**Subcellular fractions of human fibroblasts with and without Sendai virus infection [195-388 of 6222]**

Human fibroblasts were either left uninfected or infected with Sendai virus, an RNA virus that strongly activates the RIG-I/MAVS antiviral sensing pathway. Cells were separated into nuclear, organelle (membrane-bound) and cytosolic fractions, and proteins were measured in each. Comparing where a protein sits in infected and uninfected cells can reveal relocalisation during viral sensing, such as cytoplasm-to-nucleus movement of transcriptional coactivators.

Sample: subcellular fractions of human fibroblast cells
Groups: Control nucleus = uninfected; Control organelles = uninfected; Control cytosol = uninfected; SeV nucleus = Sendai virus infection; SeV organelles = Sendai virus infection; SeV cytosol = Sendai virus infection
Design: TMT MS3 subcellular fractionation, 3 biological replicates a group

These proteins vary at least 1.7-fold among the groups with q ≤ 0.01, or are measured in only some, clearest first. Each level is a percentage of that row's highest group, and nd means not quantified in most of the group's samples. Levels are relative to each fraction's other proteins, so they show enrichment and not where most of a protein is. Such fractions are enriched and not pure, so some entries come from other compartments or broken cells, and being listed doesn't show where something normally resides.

gene	matched species	Control nucleus	Control organelles	Control cytosol	SeV nucleus	SeV organelles	SeV cytosol
MAT2B	Homo sapiens	21	7	99	18	8	100
PNPO	Homo sapiens	9	7	84	8	8	100
IMPA1	Homo sapiens	8	13	100	9	15	97
MPI	Homo sapiens	6	5	99	7	6	100
GBP1	Homo sapiens	8	10	59	10	14	100
CSTB	Homo sapiens	7	7	89	7	9	100
TGM2	Homo sapiens	10	15	91	11	14	100
NUDCD2	Homo sapiens	8	10	99	9	12	100
ISG20	Homo sapiens	6	8	12	48	64	100
IDH1	Homo sapiens	7	7	100	7	7	99
SH3BGRL3	Homo sapiens	11	10	100	11	11	100
TWF1	Homo sapiens	9	13	89	9	14	100
MRI1	Homo sapiens	10	6	100	11	7	96
ANXA4	Homo sapiens	10	7	100	9	9	95
PKM	Homo sapiens	10	10	98	11	10	100
ADI1	Homo sapiens	5	6	91	7	7	100
PRTFDC1	Homo sapiens	4	8	81	5	9	100
CFL2	Homo sapiens	9	13	94	10	14	100
GSTO1	Homo sapiens	6	7	91	7	8	100
NT5DC1	Homo sapiens	10	9	94	10	10	100
TP53I3	Homo sapiens	7	5	91	8	7	100
NXN	Homo sapiens	7	9	89	8	10	100
GART	Homo sapiens	10	15	94	11	15	100
MTAP	Homo sapiens	8	8	100	9	9	98
PFKP	Homo sapiens	11	18	99	12	18	100
G6PD	Homo sapiens	9	12	100	9	13	95
MT2A	Homo sapiens	7	7	87	7	7	100
SMYD5	Homo sapiens	6	8	98	7	9	100
PKIG	Homo sapiens	3	3	100	3	3	78
NAE1	Homo sapiens	11	8	86	9	8	100
OASL	Homo sapiens	8	8	9	51	100	58
YWHAQ	Homo sapiens	9	11	100	10	13	89
CALHM5	Homo sapiens	43	76	8	55	100	7
DHFR	Homo sapiens	8	7	100	8	7	92
TPM2	Homo sapiens	23	10	100	19	13	98
FDPS	Homo sapiens	8	8	100	9	9	86
UBA2	Homo sapiens	23	8	88	19	9	100
RWDD1	Homo sapiens	9	13	100	9	18	90
GSTM4	Homo sapiens	6	10	100	7	9	86
CBR1	Homo sapiens	8	8	100	9	9	100
RPE	Homo sapiens	6	7	94	7	8	100
APIP	Homo sapiens	9	7	97	8	6	100
NT5C	Homo sapiens	9	11	100	9	12	91
PRKCA	Homo sapiens	9	15	100	11	17	90
PGM3	Homo sapiens	10	12	93	11	15	100
AKR1C3	Homo sapiens	7	6	100	7	7	87
ENOPH1	Homo sapiens	7	7	100	8	9	97
NIT2	Homo sapiens	12	12	99	12	13	100
PFN2	Homo sapiens	8	10	100	9	10	97
GBP3	Homo sapiens	7	12	67	9	15	100
SCIN	Homo sapiens	8	13	100	9	14	89
AAMP	Homo sapiens	8	10	99	9	10	100
ATIC	Homo sapiens	9	10	100	10	12	95
GALM	Homo sapiens	8	5	100	8	6	90
PHPT1	Homo sapiens	5	5	86	5	5	100
NDUFA4	Homo sapiens	54	100	9	55	90	8
EIF4EBP2	Homo sapiens	4	6	92	6	7	100
NT5C2	Homo sapiens	9	15	100	10	13	98
UGDH	Homo sapiens	16	9	100	14	10	100
CBS	Homo sapiens	9	13	100	9	13	92
PTRHD1	Homo sapiens	7	8	100	6	10	72
PGP	Homo sapiens	7	8	82	8	8	100
IFIT2	Homo sapiens	5	6	9	21	42	100
PTGR1	Homo sapiens	7	9	100	7	11	99
WDR44	Homo sapiens	11	14	96	11	16	100
CAD	Homo sapiens	11	16	98	13	19	100
STIP1	Homo sapiens	16	12	100	17	13	97
N	Sendai virus	6	5	9	16	100	53
UBE2H	Homo sapiens	9	10	100	9	11	98
PTMA	Homo sapiens	9	4	87	8	5	100
PGLS	Homo sapiens	9	20	100	10	20	99
YWHAZ	Homo sapiens	10	12	100	11	15	91
NDUFS7	Homo sapiens	82	100	9	69	91	7
CAPN1	Homo sapiens	11	18	93	11	19	100
ATP5F1C	Homo sapiens	73	100	10	63	81	7
NFKBIE	Homo sapiens	9	19	100	6	12	53
HSP90AB1	Homo sapiens	14	13	96	14	14	100
HNRNPC	Homo sapiens	100	20	11	95	17	10
SCLY	Homo sapiens	17	7	92	16	8	100
NAP1L1	Homo sapiens	8	11	100	8	12	98
ASS1	Homo sapiens	9	10	100	9	11	98
PCMT1	Homo sapiens	11	15	100	11	16	98
LRRFIP1	Homo sapiens	11	14	94	9	14	100
RABEPK	Homo sapiens	8	7	100	9	9	98
ZNRD2	Homo sapiens	11	10	91	13	9	100
MTR	Homo sapiens	10	13	93	11	15	100
AKR1B1	Homo sapiens	5	5	85	6	6	100
HSP90AA1	Homo sapiens	15	11	100	14	13	95
TPM3	Homo sapiens	17	11	100	17	14	94
CIAO1	Homo sapiens	9	8	87	11	10	100
MACROH2A2	Homo sapiens	100	15	9	87	14	7
NAP1L5	Homo sapiens	8	9	85	8	9	100
RO60	Homo sapiens	24	12	90	24	12	100
PPP1R2	Homo sapiens	8	7	100	9	7	94
RIGI	Homo sapiens	7	7	14	15	27	100
PRMT3	Homo sapiens	11	16	97	10	15	100
FAM114A1	Homo sapiens	9	14	100	10	18	92
ME1	Homo sapiens	10	10	100	10	11	100
PGM2L1	Homo sapiens	9	16	85	9	16	100
FGF1	Homo sapiens	4	5	100	5	7	96
SYAP1	Homo sapiens	10	19	97	11	22	100
TXNRD1	Homo sapiens	10	11	97	11	12	100
MRPL48	Homo sapiens	65	100	10	55	84	8
FNTB	Homo sapiens	13	8	90	13	10	100
CBR3	Homo sapiens	9	9	100	9	10	93
PBK	Homo sapiens	9	20	89	11	22	100
TARS1	Homo sapiens	10	12	91	11	13	100
EIF4EBP1	Homo sapiens	9	6	100	9	7	100
CHMP4B	Homo sapiens	11	14	100	11	18	95
S100A3	Homo sapiens	7	10	91	7	10	100
MKI67	Homo sapiens	94	20	11	100	16	9
INPP1	Homo sapiens	8	15	100	8	16	97
TTLL12	Homo sapiens	12	13	90	13	14	100
ACOT7	Homo sapiens	9	9	100	9	10	97
THUMPD1	Homo sapiens	33	9	85	29	9	100
P/V/C	Sendai virus	7	7	9	27	94	100
PEPD	Homo sapiens	6	7	99	6	7	100
PPM1B	Homo sapiens	8	9	94	10	11	100
PSMD9	Homo sapiens	7	12	92	8	11	100
AK6	Homo sapiens	10	14	98	11	17	100
CFL1	Homo sapiens	12	13	100	12	16	98
HDGF	Homo sapiens	35	8	92	29	8	100
UBE2O	Homo sapiens	9	16	100	9	16	100
IFT27	Homo sapiens	8	11	99	9	12	100
GLUL	Homo sapiens	10	9	87	10	10	100
TSC22D4	Homo sapiens	9	12	100	10	14	97
DDT	Homo sapiens	8	7	98	8	8	100
RANBP1	Homo sapiens	6	8	99	8	8	100
USP15	Homo sapiens	14	12	95	15	13	100
CSTF3	Homo sapiens	88	18	11	100	16	9
OGFOD1	Homo sapiens	25	8	89	20	10	100
FAH	Homo sapiens	6	7	100	7	7	99
NAMPT	Homo sapiens	13	12	95	15	15	100
KIAA1143	Homo sapiens	15	8	91	13	9	100
MIF	Homo sapiens	7	7	96	8	7	100
STX4	Homo sapiens	70	100	12	67	98	11
DFFA	Homo sapiens	15	9	100	14	10	96
PTMS	Homo sapiens	10	6	100	9	6	84
ENSA	Homo sapiens	9	13	100	10	16	99
PPM1G	Homo sapiens	30	8	88	26	9	100
PSMD10	Homo sapiens	8	9	94	8	10	100
BCCIP	Homo sapiens	22	13	96	20	13	100
TRIM16	Homo sapiens	12	15	100	12	15	97
DCTD	Homo sapiens	8	10	91	8	10	100
PGD	Homo sapiens	9	14	100	10	14	100
GSTM3	Homo sapiens	5	4	100	6	5	97
SAAL1	Homo sapiens	29	11	99	24	14	100
KNTC1	Homo sapiens	12	19	99	12	21	100
HMGA1	Homo sapiens	100	16	8	91	14	8
TACC3	Homo sapiens	13	18	96	14	18	100
PFKL	Homo sapiens	12	18	99	12	16	100
FKBP4	Homo sapiens	17	11	100	18	11	100
PPP6R1	Homo sapiens	12	18	97	12	19	100
CPNE3	Homo sapiens	10	14	91	11	14	100
HMGN1	Homo sapiens	100	17	8	93	11	6
GFUS	Homo sapiens	9	10	98	9	10	100
H1-2	Homo sapiens	100	18	7	75	12	7
MANBAL	Homo sapiens	91	93	7	92	100	8
FASN	Homo sapiens	10	19	100	11	20	98
TTL	Homo sapiens	7	9	82	8	10	100
RSL1D1	Homo sapiens	100	16	10	92	12	8
CFDP1	Homo sapiens	21	10	100	21	9	99
MOCS2	Homo sapiens	9	10	100	8	11	96
CAPN2	Homo sapiens	12	19	93	12	20	100
MBD1	Homo sapiens	97	15	8	100	14	6
PDE5A	Homo sapiens	11	22	98	12	23	100
DHPS	Homo sapiens	13	11	100	12	11	97
SELENBP1	Homo sapiens	8	8	100	9	9	95
NASP	Homo sapiens	51	10	94	43	10	100
AARSD1	Homo sapiens	10	11	100	10	11	95
USP5	Homo sapiens	15	14	100	15	14	97
CD81	Homo sapiens	58	94	8	55	100	8
FABP3	Homo sapiens	9	11	100	9	12	93
ABRAXAS2	Homo sapiens	11	13	100	12	15	92
PIR	Homo sapiens	8	8	96	9	9	100
DUSP3	Homo sapiens	10	16	100	9	15	99
AK1	Homo sapiens	9	14	94	9	14	100
SCRN3	Homo sapiens	9	9	93	10	11	100
GCLC	Homo sapiens	7	8	100	8	9	97
DPP9	Homo sapiens	15	10	94	16	10	100
PPME1	Homo sapiens	12	19	90	11	19	100
POLDIP3	Homo sapiens	90	22	13	100	17	10
DUT	Homo sapiens	17	14	93	17	13	100
PMM2	Homo sapiens	14	11	96	16	12	100
DDX21	Homo sapiens	100	17	12	100	14	10
AAGAB	Homo sapiens	9	22	100	10	21	97
CRABP2	Homo sapiens	9	17	100	9	16	88
IMPDH1	Homo sapiens	10	10	83	10	11	100
GSR	Homo sapiens	11	9	100	12	9	90
PHB2	Homo sapiens	69	100	13	67	100	14
ATG3	Homo sapiens	10	23	97	11	23	100
PYGL	Homo sapiens	9	13	93	10	12	100
FBXO30	Homo sapiens	11	13	79	13	14	100
DPH5	Homo sapiens	10	17	99	10	17	100